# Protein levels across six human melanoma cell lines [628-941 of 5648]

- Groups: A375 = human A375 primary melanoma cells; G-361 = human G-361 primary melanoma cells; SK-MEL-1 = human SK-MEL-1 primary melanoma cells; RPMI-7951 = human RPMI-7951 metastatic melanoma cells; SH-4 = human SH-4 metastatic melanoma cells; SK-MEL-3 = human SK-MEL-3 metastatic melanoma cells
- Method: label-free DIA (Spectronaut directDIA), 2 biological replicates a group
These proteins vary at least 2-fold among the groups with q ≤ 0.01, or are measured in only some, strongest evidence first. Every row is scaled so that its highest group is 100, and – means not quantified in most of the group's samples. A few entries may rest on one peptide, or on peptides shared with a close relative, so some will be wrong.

symbol	protein	A375	G-361	SK-MEL-1	RPMI-7951	SH-4	SK-MEL-3
GLIPR2	Golgi-associated plant pathogenesis-related protein 1	8	16	43	100	86	38
TST	Thiosulfate sulfurtransferase	42	60	12	49	92	100
TK1	Thymidine kinase, cytosolic	12	15	100	20	74	63
PBK	Lymphokine-activated killer T-cell-originated protein kinase	13	25	95	37	100	44
GSTT1	Glutathione S-transferase theta-1	100	–	30	28	5	40
TNFRSF12A	Tumor necrosis factor receptor superfamily member 12A	12	22	16	58	8	100
PLXNA2	Plexin-A2	5	15	20	22	100	6
C4A/C4B	Complement C4-A	14	10	12	16	6	100
SHROOM1	Protein Shroom1	100	29	81	34	23	6
MYL9	Myosin regulatory light polypeptide 9	5	–	–	100	–	–
MAGEA10	Melanoma-associated antigen 10	100	6	–	16	–	–
CLCN7	H(+)/Cl(-) exchange transporter 7	8	35	53	9	23	100
IGF2	Insulin-like growth factor 2	12	5	100	21	22	52
ADIPOR1	Adiponectin receptor protein 1	18	78	100	11	34	73
HIP1R	Huntingtin-interacting protein 1-related protein	20	13	100	11	38	50
MKI67	Proliferation marker protein Ki-67	12	11	100	96	16	19
MAOA	Amine oxidase [flavin-containing] A	19	80	100	8	76	5
SLC25A29	Mitochondrial basic amino acids transporter	–	70	6	6	84	100
TP53I3	Quinone oxidoreductase PIG3	100	54	19	63	11	50
CGREF1	Cell growth regulator with EF hand domain protein 1	49	83	11	29	55	100
KDELR3	ER lumen protein-retaining receptor 3	12	100	11	70	42	29
CDKN1A	Cyclin-dependent kinase inhibitor 1	7	37	100	–	7	8
ATRN	Attractin	12	36	15	33	32	100
HLA-DPA1	HLA class II histocompatibility antigen, DP alpha 1 chain	100	35	15	48	<1	17
AK4	Adenylate kinase 4, mitochondrial	100	62	14	59	59	85
BST1	ADP-ribosyl cyclase/cyclic ADP-ribose hydrolase 2	26	9	100	40	–	5
FAM222B	Protein FAM222B	19	52	100	6	32	35
MAGEB2	Melanoma-associated antigen B2	20	100	–	13	2	6
CASP10	Caspase-10	20	50	100	43	57	6
F2R	Proteinase-activated receptor 1	10	7	8	100	69	10
RBM3	RNA-binding protein 3	8	25	28	51	100	11
OCIAD2	OCIA domain-containing protein 2	3	9	100	17	3	1
UBE2S	Ubiquitin-conjugating enzyme E2 S	15	24	100	28	99	65
SHCBP1	SHC SH2 domain-binding protein 1	12	30	94	47	100	64
TIMM17A	Mitochondrial import inner membrane translocase subunit Tim17-A	4	94	72	23	100	44
SP110	Sp110 nuclear body protein	10	24	17	28	19	100
HSPB1	Heat shock protein beta-1	12	63	20	32	100	47
MARCKS	Myristoylated alanine-rich C-kinase substrate	14	27	27	100	9	21
B2M	Beta-2-microglobulin	16	19	13	100	25	63
GPC4	Glypican-4	5	23	100	–	66	35
CTHRC1	Collagen triple helix repeat-containing protein 1	22	16	23	38	100	<1
H1-1	Histone H1.1	15	6	100	20	9	6
TGFB1I1	Transforming growth factor beta-1-induced transcript 1 protein	14	11	16	100	9	25
CDK1	Cyclin-dependent kinase 1	13	27	52	38	100	30
RRM2B	Ribonucleoside-diphosphate reductase subunit M2 B	36	21	100	11	29	43
ZDHHC12	Palmitoyltransferase ZDHHC12	4	100	26	50	74	30
FERMT2	Fermitin family homolog 2	30	35	13	100	26	37
LOXL2	Lysyl oxidase homolog 2	5	9	2	100	5	62
DHRS2	Dehydrogenase/reductase SDR family member 2, mitochondrial	11	2	3	6	23	100
FBXW9	F-box/WD repeat-containing protein 9	100	7	11	36	10	13
IRF4	Interferon regulatory factor 4	6	82	81	–	–	100
DAB2IP	Disabled homolog 2-interacting protein	18	30	100	11	61	19
KPNA2	Importin subunit alpha-1	15	60	91	30	100	77
SYTL2	Synaptotagmin-like protein 2	6	15	100	29	16	29
TRA2A	Transformer-2 protein homolog alpha	68	81	57	100	12	71
VAMP8	Vesicle-associated membrane protein 8	100	3	–	92	13	8
GNB1	Guanine nucleotide-binding protein G(I)/G(S)/G(T) subunit beta-1	89	69	15	100	62	65
LAMC1	Laminin subunit gamma-1	25	16	13	100	22	71
CRYAA	Alpha-crystallin A chain	11	66	21	33	100	49
RNF13	E3 ubiquitin-protein ligase RNF13	10	68	72	10	25	100
CCNDBP1	Cyclin-D1-binding protein 1	8	59	100	43	32	56
C10orf67	Uncharacterized protein C10orf67, mitochondrial	13	43	27	100	11	27
RASSF4	Ras association domain-containing protein 4	43	11	15	100	46	17
CTTNBP2	Cortactin-binding protein 2	80	61	40	100	7	90
CD55	Complement decay-accelerating factor	100	13	17	23	33	96
SPC25	Kinetochore protein Spc25	14	34	80	71	100	20
FABP6	Gastrotropin	84	4	100	23	24	57
ACOT1	Acyl-coenzyme A thioesterase 1	52	5	59	93	100	72
CHN2	Beta-chimaerin	9	9	100	10	3	9
HK2	Hexokinase-2	52	100	12	25	26	43
SMS	Spermine synthase	28	15	24	17	100	35
APLP2	Amyloid beta precursor like protein 2	7	15	20	20	18	100
ACP6	Lysophosphatidic acid phosphatase type 6	77	28	12	12	25	100
P2RX4	P2X purinoceptor 4	13	55	13	7	50	100
DEPTOR	DEP domain-containing mTOR-interacting protein	100	20	29	5	–	9
MAGED4	Melanoma-associated antigen D4	41	100	7	33	24	37
FGD1	FYVE, RhoGEF and PH domain-containing protein 1	14	35	53	29	100	8
SIPA1L3	Signal-induced proliferation-associated 1-like protein 3	26	13	43	100	16	3
NSD2	Histone-lysine N-methyltransferase NSD2	32	11	100	50	42	13
EHD3	EH domain-containing protein 3	29	28	26	100	13	24
GNPTG	N-acetylglucosamine-1-phosphotransferase subunit gamma	14	78	43	22	84	100
SERPINB9	Serpin B9	100	2	89	52	11	4
EYA4	Protein phosphatase EYA4	100	24	14	8	45	4
IRAG1	Inositol 1,4,5-triphosphate receptor associated 1	2	–	–	100	–	3
RRBP1	Ribosome-binding protein 1	20	30	13	100	30	52
ITPA	Inosine triphosphate pyrophosphatase	95	70	13	83	100	76
IGF2BP1	Insulin-like growth factor 2 mRNA-binding protein 1	100	90	9	22	20	56
D2HGDH	D-2-hydroxyglutarate dehydrogenase, mitochondrial	24	14	24	19	71	100
FOXD3	Forkhead box protein D3	68	24	7	100	21	30
TATDN1	Deoxyribonuclease TATDN1	100	35	14	68	72	15
NME4	Nucleoside diphosphate kinase, mitochondrial	12	29	15	16	46	100
DHCR24	Delta(24)-sterol reductase	9	40	57	72	100	72
LNPK	Endoplasmic reticulum junction formation protein lunapark	9	59	72	54	84	100
TMT1B	Thiol S-methyltransferase TMT1B	67	28	26	49	100	4
PDK1	[Pyruvate dehydrogenase (acetyl-transferring)] kinase isozyme 1, mitochondrial	27	13	100	71	48	33
GBA1	Lysosomal acid glucosylceramidase	14	62	15	18	18	100
PRKCB	Protein kinase C beta type	4	29	100	3	79	6
TRAF2	TNF receptor-associated factor 2	16	30	100	17	31	13
COL1A2	Collagen alpha-2(I) chain	21	16	3	100	11	6
ARSB	Arylsulfatase B	13	12	100	41	38	32
CORO1A	Coronin-1A	100	15	78	38	11	13
ITM2B	Integral membrane protein 2B	8	55	50	11	13	100
FAHD2A	Oxaloacetate tautomerase FAHD2A, mitochondrial	25	78	18	29	15	100
DUSP4	Dual specificity protein phosphatase 4	42	57	100	12	46	21
CTSH	Pro-cathepsin H	13	74	77	18	100	92
ASB6	Ankyrin repeat and SOCS box protein 6	23	49	100	13	67	95
MGAM/MGAM2	Maltase-glucoamylase	5	21	–	100	–	17
CEMIP2	Cell surface hyaluronidase CEMIP2	100	39	12	18	20	27
RPS6KA5	Ribosomal protein S6 kinase alpha-5	26	35	30	14	100	35
FECH	Ferrochelatase, mitochondrial	64	100	12	74	59	73
PCK2	Phosphoenolpyruvate carboxykinase [GTP], mitochondrial	52	34	13	100	51	53
HSPBP1	Hsp70-binding protein 1	100	15	44	83	41	23
FBXL15	F-box/LRR-repeat protein 15	57	100	28	25	47	7
DIAPH3	Protein diaphanous homolog 3	6	21	44	50	100	25
VMA22	Vacuolar ATPase assembly protein VMA22	12	53	64	27	46	100
CADM1	Cell adhesion molecule 1	17	8	33	41	–	100
CEP131	Centrosomal protein of 131 kDa	10	24	100	22	57	88
FAM117A	Protein FAM117A	11	38	46	4	100	24
ANLN	Anillin	14	23	39	87	31	100
LRMDA	Leucine-rich melanocyte differentiation-associated protein	9	28	100	9	19	13
TESC	Calcineurin B homologous protein 3	44	7	11	6	100	6
PODXL	Podocalyxin	20	2	<1	100	8	7
PRAF2	PRA1 family protein 2	60	25	9	100	38	34
PRKG2	cGMP-dependent protein kinase 2	2	73	100	18	22	38
CYBA	Cytochrome b-245 light chain	11	100	9	7	–	79
TP53I11	Tumor protein p53-inducible protein 11	62	54	–	100	6	62
REPS2	RalBP1-associated Eps domain-containing protein 2	–	32	100	–	5	45
EFR3B	Protein EFR3 homolog B	5	31	17	–	100	16
SCIN	Scinderin	3	100	93	–	–	–
RAP1GAP	Rap1 GTPase-activating protein 1	4	25	4	5	3	100
AUH	Methylglutaconyl-CoA hydratase, mitochondrial	21	100	18	20	21	7
SH3TC1	SH3 domain and tetratricopeptide repeat-containing protein 1	11	12	100	4	12	29
IKBIP	Inhibitor of nuclear factor kappa-B kinase-interacting protein	9	44	10	51	24	100
TWSG1	Twisted gastrulation protein homolog 1	9	100	62	75	70	98
QKI	KH domain-containing RNA-binding protein QKI	61	27	29	100	15	33
VSTM2L	V-set and transmembrane domain-containing protein 2-like protein	–	5	–	–	4	100
APCDD1L	Protein APCDD1-like	13	100	65	5	–	–
FHIT	Bis(5'-adenosyl)-triphosphatase	–	100	84	42	27	5
DCXR	L-xylulose reductase	24	15	100	24	46	58
TRIM3	Tripartite motif-containing protein 3	15	69	32	30	20	100
CIT	Citron Rho-interacting kinase	13	25	100	32	48	58
FKBP10	Peptidyl-prolyl cis-trans isomerase FKBP10	52	74	15	100	38	57
MTURN	Maturin	20	100	10	6	6	37
ATP6V0A1	V-type proton ATPase 116 kDa subunit a 1	12	37	100	10	30	88
FADS2	Acyl-CoA 6-desaturase	100	47	12	32	36	43
SLC19A2	Thiamine transporter 1	16	68	42	8	64	100
FMNL1	Formin-like protein 1	8	38	10	100	11	6
LIPA	Lysosomal acid lipase/cholesteryl ester hydrolase	11	36	62	35	74	100
TLCD4	TLC domain-containing protein 4	15	60	22	5	100	53
CACNA2D1	Voltage-dependent calcium channel subunit alpha-2/delta-1	18	8	19	60	43	100
COLGALT1	Procollagen galactosyltransferase 1	57	59	14	100	50	46
GPAT4	Glycerol-3-phosphate acyltransferase 4	7	100	67	19	26	78
IFIT1	Antiviral innate immune response effector IFIT1	7	7	8	22	12	100
SPAG1	Sperm-associated antigen 1	43	49	59	11	100	34
ABCB11	Bile salt export pump	7	13	100	–	–	7
LDLR	Low-density lipoprotein receptor	65	40	100	78	71	6
SLC38A10	Solute carrier family 38 member 10	13	100	36	52	60	65
PCDHB8	Protocadherin beta-8	15	7	43	51	60	100
SCRN1	Secernin-1	100	27	91	80	58	7
TMEM248	Transmembrane protein 248	10	33	27	14	36	100
ZNF428	Zinc finger protein 428	15	18	100	52	69	65
CDA	Cytidine deaminase	–	–	–	100	4	–
SPRY1	Protein sprouty homolog 1	9	11	44	8	100	17
DOCK6	Dedicator of cytokinesis protein 6	100	83	32	66	53	13
ATP6V0D1	V-type proton ATPase subunit d 1	17	38	94	17	46	100
TSC22D4	TSC22 domain family protein 4	42	78	41	14	100	82
CAMK1	Calcium/calmodulin-dependent protein kinase type 1	13	64	32	81	100	5
TMC6	Transmembrane channel-like protein 6	12	36	100	5	49	41
USP9Y	Ubiquitin carboxyl-terminal hydrolase 9Y	–	17	7	71	10	100
MITF	Microphthalmia-associated transcription factor	14	68	100	21	50	35
TOR2A	Torsin-2A	31	8	8	16	100	18
GSTM1	Glutathione S-transferase Mu 1	100	23	22	7	5	10
GLT8D1	Glycosyltransferase 8 domain-containing protein 1	25	76	13	100	13	21
NAGPA	N-acetylglucosamine-1-phosphodiester alpha-N-acetylglucosaminidase	19	17	34	12	35	100
NTAQ1	Protein N-terminal glutamine amidohydrolase	22	19	56	31	100	12
PML	Protein PML	39	78	22	100	15	88
ANXA3	Annexin A3	58	19	100	14	3	3
WLS	Protein wntless homolog	15	21	10	93	41	100
PLAT	Tissue-type plasminogen activator	13	20	16	12	15	100
ARFGEF3	Brefeldin A-inhibited guanine nucleotide-exchange protein 3	4	41	100	20	8	9
FAM107B	Protein FAM107B	64	22	6	100	12	12
CTSC	Dipeptidyl peptidase 1	100	17	25	81	64	86
NTM	Neurotrimin	2	–	34	100	23	–
PRKCD	Protein kinase C delta type	47	65	18	24	19	100
LGALSL	Galectin-related protein	43	100	68	9	69	44
RBP7	Retinoid-binding protein 7	10	20	100	4	19	54
STAP2	Signal-transducing adaptor protein 2	37	14	69	84	9	100
PSPH	Phosphoserine phosphatase	42	88	31	34	16	100
STON1	Stonin-1	97	16	4	100	30	23
PCYT2	Ethanolamine-phosphate cytidylyltransferase	17	48	96	29	57	100
SLFN5	Schlafen family member 5	66	21	14	82	66	100
PKMYT1	Membrane-associated tyrosine- and threonine-specific cdc2-inhibitory kinase	8	23	53	49	100	52
FHL3	Four and a half LIM domains protein 3	52	34	13	100	24	50
KIF20A	Kinesin-like protein KIF20A	13	30	82	96	100	48
WNK1	Serine/threonine-protein kinase WNK1	27	25	100	15	18	23
H1-0	Histone H1.0	73	42	10	78	29	100
RADX	RPA-related protein RADX	8	18	100	–	23	33
SESN3	Sestrin-3	7	19	100	4	50	33
CAV1	Caveolin-1	13	18	12	100	7	19
LYST	Lysosomal-trafficking regulator	20	29	67	14	100	68
FDXR	NADPH:adrenodoxin oxidoreductase, mitochondrial	34	81	100	16	24	42
TSR2	Pre-rRNA-processing protein TSR2 homolog	19	47	40	63	100	16
PTPRE	Receptor-type tyrosine-protein phosphatase epsilon	8	35	100	74	3	–
PEDS1	Plasmanylethanolamine desaturase 1	13	15	9	36	21	100
DPYSL3	Dihydropyrimidinase-related protein 3	13	16	21	100	9	12
PHKA1	Phosphorylase b kinase regulatory subunit alpha, skeletal muscle isoform	100	37	42	5	37	13
DDR2	Discoidin domain-containing receptor 2	41	8	10	100	18	5
FTO	Alpha-ketoglutarate-dependent dioxygenase FTO	96	56	62	100	53	16
IFIH1	Interferon-induced helicase C domain-containing protein 1	13	38	20	50	16	100
TPX2	Targeting protein for Xklp2	17	25	80	100	71	90
RPS6KA3	Ribosomal protein S6 kinase alpha-3	88	29	55	38	100	15
CASP2	Caspase-2	32	43	81	13	100	89
CDK6	Cyclin-dependent kinase 6	94	23	17	57	100	47
SOD2	Superoxide dismutase [Mn], mitochondrial	21	47	38	94	13	100
NPC2	NPC intracellular cholesterol transporter 2	15	69	67	40	62	100
TPD52	Tumor protein D52	33	31	100	14	55	14
GPM6B	Neuronal membrane glycoprotein M6-b	–	12	31	8	100	35
VPS35L	VPS35 endosomal protein-sorting factor-like	82	45	7	73	100	43
AIFM2	Ferroptosis suppressor protein 1	14	28	100	34	34	38
STX3	Syntaxin-3	15	35	51	11	58	100
PCBD1	Pterin-4-alpha-carbinolamine dehydratase	15	23	36	18	100	17
COL9A3	Collagen alpha-3(IX) chain	32	7	32	7	100	40
GLA	Alpha-galactosidase A	17	43	30	19	66	100
PDE1C	Dual specificity calcium/calmodulin-dependent 3',5'-cyclic nucleotide phosphodiesterase 1C	94	5	–	100	–	72
PPIC	Peptidyl-prolyl cis-trans isomerase C	35	36	26	100	51	11
NIPSNAP3A	Protein NipSnap homolog 3A	42	45	12	100	31	27
THEMIS2	Protein THEMIS2	14	100	14	26	13	28
L1CAM	Neural cell adhesion molecule L1	43	100	15	35	57	53
SHTN1	Shootin-1	33	100	55	15	92	69
NAMPT	Nicotinamide phosphoribosyltransferase	15	34	21	32	22	100
MSRA	Mitochondrial peptide methionine sulfoxide reductase	38	14	100	33	65	45
FAM234A	Protein FAM234A	100	19	13	86	60	40
PCBP4	Poly(rC)-binding protein 4	100	35	6	38	31	13
PMM1	Phosphomannomutase 1	16	100	23	23	23	42
DNAJB14	DnaJ homolog subfamily B member 14	11	100	38	32	55	66
HIGD1A	HIG1 domain family member 1A, mitochondrial	8	81	100	28	61	43
FUCA1	Tissue alpha-L-fucosidase	16	52	100	41	43	88
FGF1	Fibroblast growth factor 1	1	2	100	5	5	5
AFG2A	ATPase family gene 2 protein homolog A	100	55	54	73	69	15
SEMA4C	Semaphorin-4C	12	13	100	19	27	19
TOM1	Target of Myb1 membrane trafficking protein	16	100	63	20	34	51
RHOBTB3	Rho-related BTB domain-containing protein 3	5	11	18	28	100	32
NADSYN1	Glutamine-dependent NAD(+) synthetase	27	69	100	14	50	95
LMNA	Prelamin-A/C	73	41	16	100	24	55
EPG5	Ectopic P granules protein 5 homolog	13	88	100	31	26	73
UBASH3B	Ubiquitin-associated and SH3 domain-containing protein B	100	14	49	48	29	17
PCSK6	Proprotein convertase subtilisin/kexin type 6	–	13	100	30	24	7
MCL1	Induced myeloid leukemia cell differentiation protein Mcl-1	97	65	11	61	44	100
GIMAP5	GTPase IMAP family member 5	–	3	–	–	–	100
CSRP2	Cysteine and glycine-rich protein 2	27	20	15	100	13	33
ARSA	Arylsulfatase A	27	100	24	42	14	100
SMDT1	Essential MCU regulator, mitochondrial	52	26	46	100	42	13
HSD17B7	3-keto-steroid reductase/17-beta-hydroxysteroid dehydrogenase 7	24	50	53	14	100	14
PRKAR2B	cAMP-dependent protein kinase type II-beta regulatory subunit	100	51	31	13	34	73
VCL	Vinculin	30	29	17	100	47	20
S100A3	Protein S100-A3	100	–	6	48	–	–
SPP1	Osteopontin	–	3	10	100	53	1
ACAA2	3-ketoacyl-CoA thiolase, mitochondrial	34	35	37	53	17	100
HGFAC	Hepatocyte growth factor activator serine protease	16	–	–	22	4	100
TRIM4	E3 ubiquitin-protein ligase TRIM4	35	100	8	50	48	58
PLCL1	Inactive phospholipase C-like protein 1	–	16	100	12	7	5
STAT1	Signal transducer and activator of transcription 1-alpha/beta	13	24	34	51	21	100
SGCE	Epsilon-sarcoglycan	10	24	57	30	95	100
RFX5	DNA-binding protein RFX5	100	49	15	51	31	35
IGF2R	Cation-independent mannose-6-phosphate receptor	18	21	43	50	29	100
ENPP4	Bis(5'-adenosyl)-triphosphatase ENPP4	22	20	100	8	–	21
DBI	Acyl-CoA-binding protein	22	52	100	16	39	43
INHBA	Inhibin beta A chain	100	4	6	2	3	–
LAD1	Ladinin-1	100	2	3	–	3	–
GNG11	Guanine nucleotide-binding protein G(I)/G(S)/G(O) subunit gamma-11	17	44	94	100	83	5
DENND1A	DENN domain-containing protein 1A	100	64	20	35	31	8
SCPEP1	Retinoid-inducible serine carboxypeptidase	16	42	25	17	32	100
ACP3	Prostatic acid phosphatase	100	6	21	13	5	9
SRXN1	Sulfiredoxin-1	20	23	16	28	43	100
PC	Pyruvate carboxylase, mitochondrial	100	61	17	51	42	17
GNAI2	Guanine nucleotide-binding protein G(i) subunit alpha-2	39	58	14	100	57	49
THTPA	Thiamine-triphosphatase	14	5	4	7	3	100
KRI1	Protein KRI1 homolog	100	77	53	48	33	16
HELZ2	3'-5' exoribonuclease HELZ2	10	9	14	28	10	100
TSPAN3	Tetraspanin-3	19	100	77	10	37	68
MELTF	Melanotransferrin	69	26	3	2	100	37
SH3BP4	SH3 domain-binding protein 4	13	28	77	100	53	18
PTX3	Pentraxin-related protein PTX3	17	6	16	100	12	12
COQ10B	Coenzyme Q-binding protein COQ10 homolog B, mitochondrial	12	40	85	39	100	57
NAPEPLD	N-acyl-phosphatidylethanolamine-hydrolyzing phospholipase D	–	21	–	3	14	100
NUDT4	Diphosphoinositol polyphosphate phosphohydrolase 2	28	48	16	20	100	27
IQGAP2	Ras GTPase-activating-like protein IQGAP2	11	54	17	100	26	6
PALLD	Palladin	16	20	39	100	33	76
FOSL1	Fos-related antigen 1	100	9	28	69	16	30
PLD3	5'-3' exonuclease PLD3	24	90	17	56	22	100
KLHL21	Kelch-like protein 21	13	11	11	6	–	100
LGALS1	Galectin-1	27	37	14	100	15	44
DCAF5	DDB1- and CUL4-associated factor 5	9	14	100	24	49	85
NT5C	5'(3')-deoxyribonucleotidase, cytosolic type	100	14	12	53	43	20
FBXO22	F-box only protein 22	17	54	56	41	41	100
SAMD9L	Sterile alpha motif domain-containing protein 9-like	15	26	9	53	25	100
LPXN	Leupaxin	18	21	100	29	58	15
ITPKB	Inositol-trisphosphate 3-kinase B	18	100	25	10	69	100
MCM2	DNA replication licensing factor MCM2	36	19	100	77	87	45
TSPAN15	Tetraspanin-15	–	4	14	100	6	–
ATP6V1C2	V-type proton ATPase subunit C 2	5	7	100	7	34	3
CDKN2AIP	CDKN2A-interacting protein	100	33	58	59	15	53
PPP2R5A	Serine/threonine-protein phosphatase 2A 56 kDa regulatory subunit alpha isoform	42	41	73	25	100	14
FGD4	FYVE, RhoGEF and PH domain-containing protein 4	84	89	67	12	100	87
DUSP3	Dual specificity protein phosphatase 3	17	95	47	17	58	100
CCDC85B	Coiled-coil domain-containing protein 85B	100	18	8	17	25	21
GGA2	ADP-ribosylation factor-binding protein GGA2	24	70	93	18	80	100
UBE2L6	Ubiquitin/ISG15-conjugating enzyme E2 L6	24	27	8	18	19	100
PRAME	Melanoma antigen preferentially expressed in tumors	17	100	16	9	17	–
TECPR2	Tectonin beta-propeller repeat-containing protein 2	50	35	10	74	22	100
CKAP2L	Cytoskeleton-associated protein 2-like	8	18	46	100	46	32
SHROOM2	Protein Shroom2	100	71	99	95	98	15
SPARC	SPARC	36	20	16	84	100	56
ATP7B	Copper-transporting ATPase 2	20	37	100	12	22	13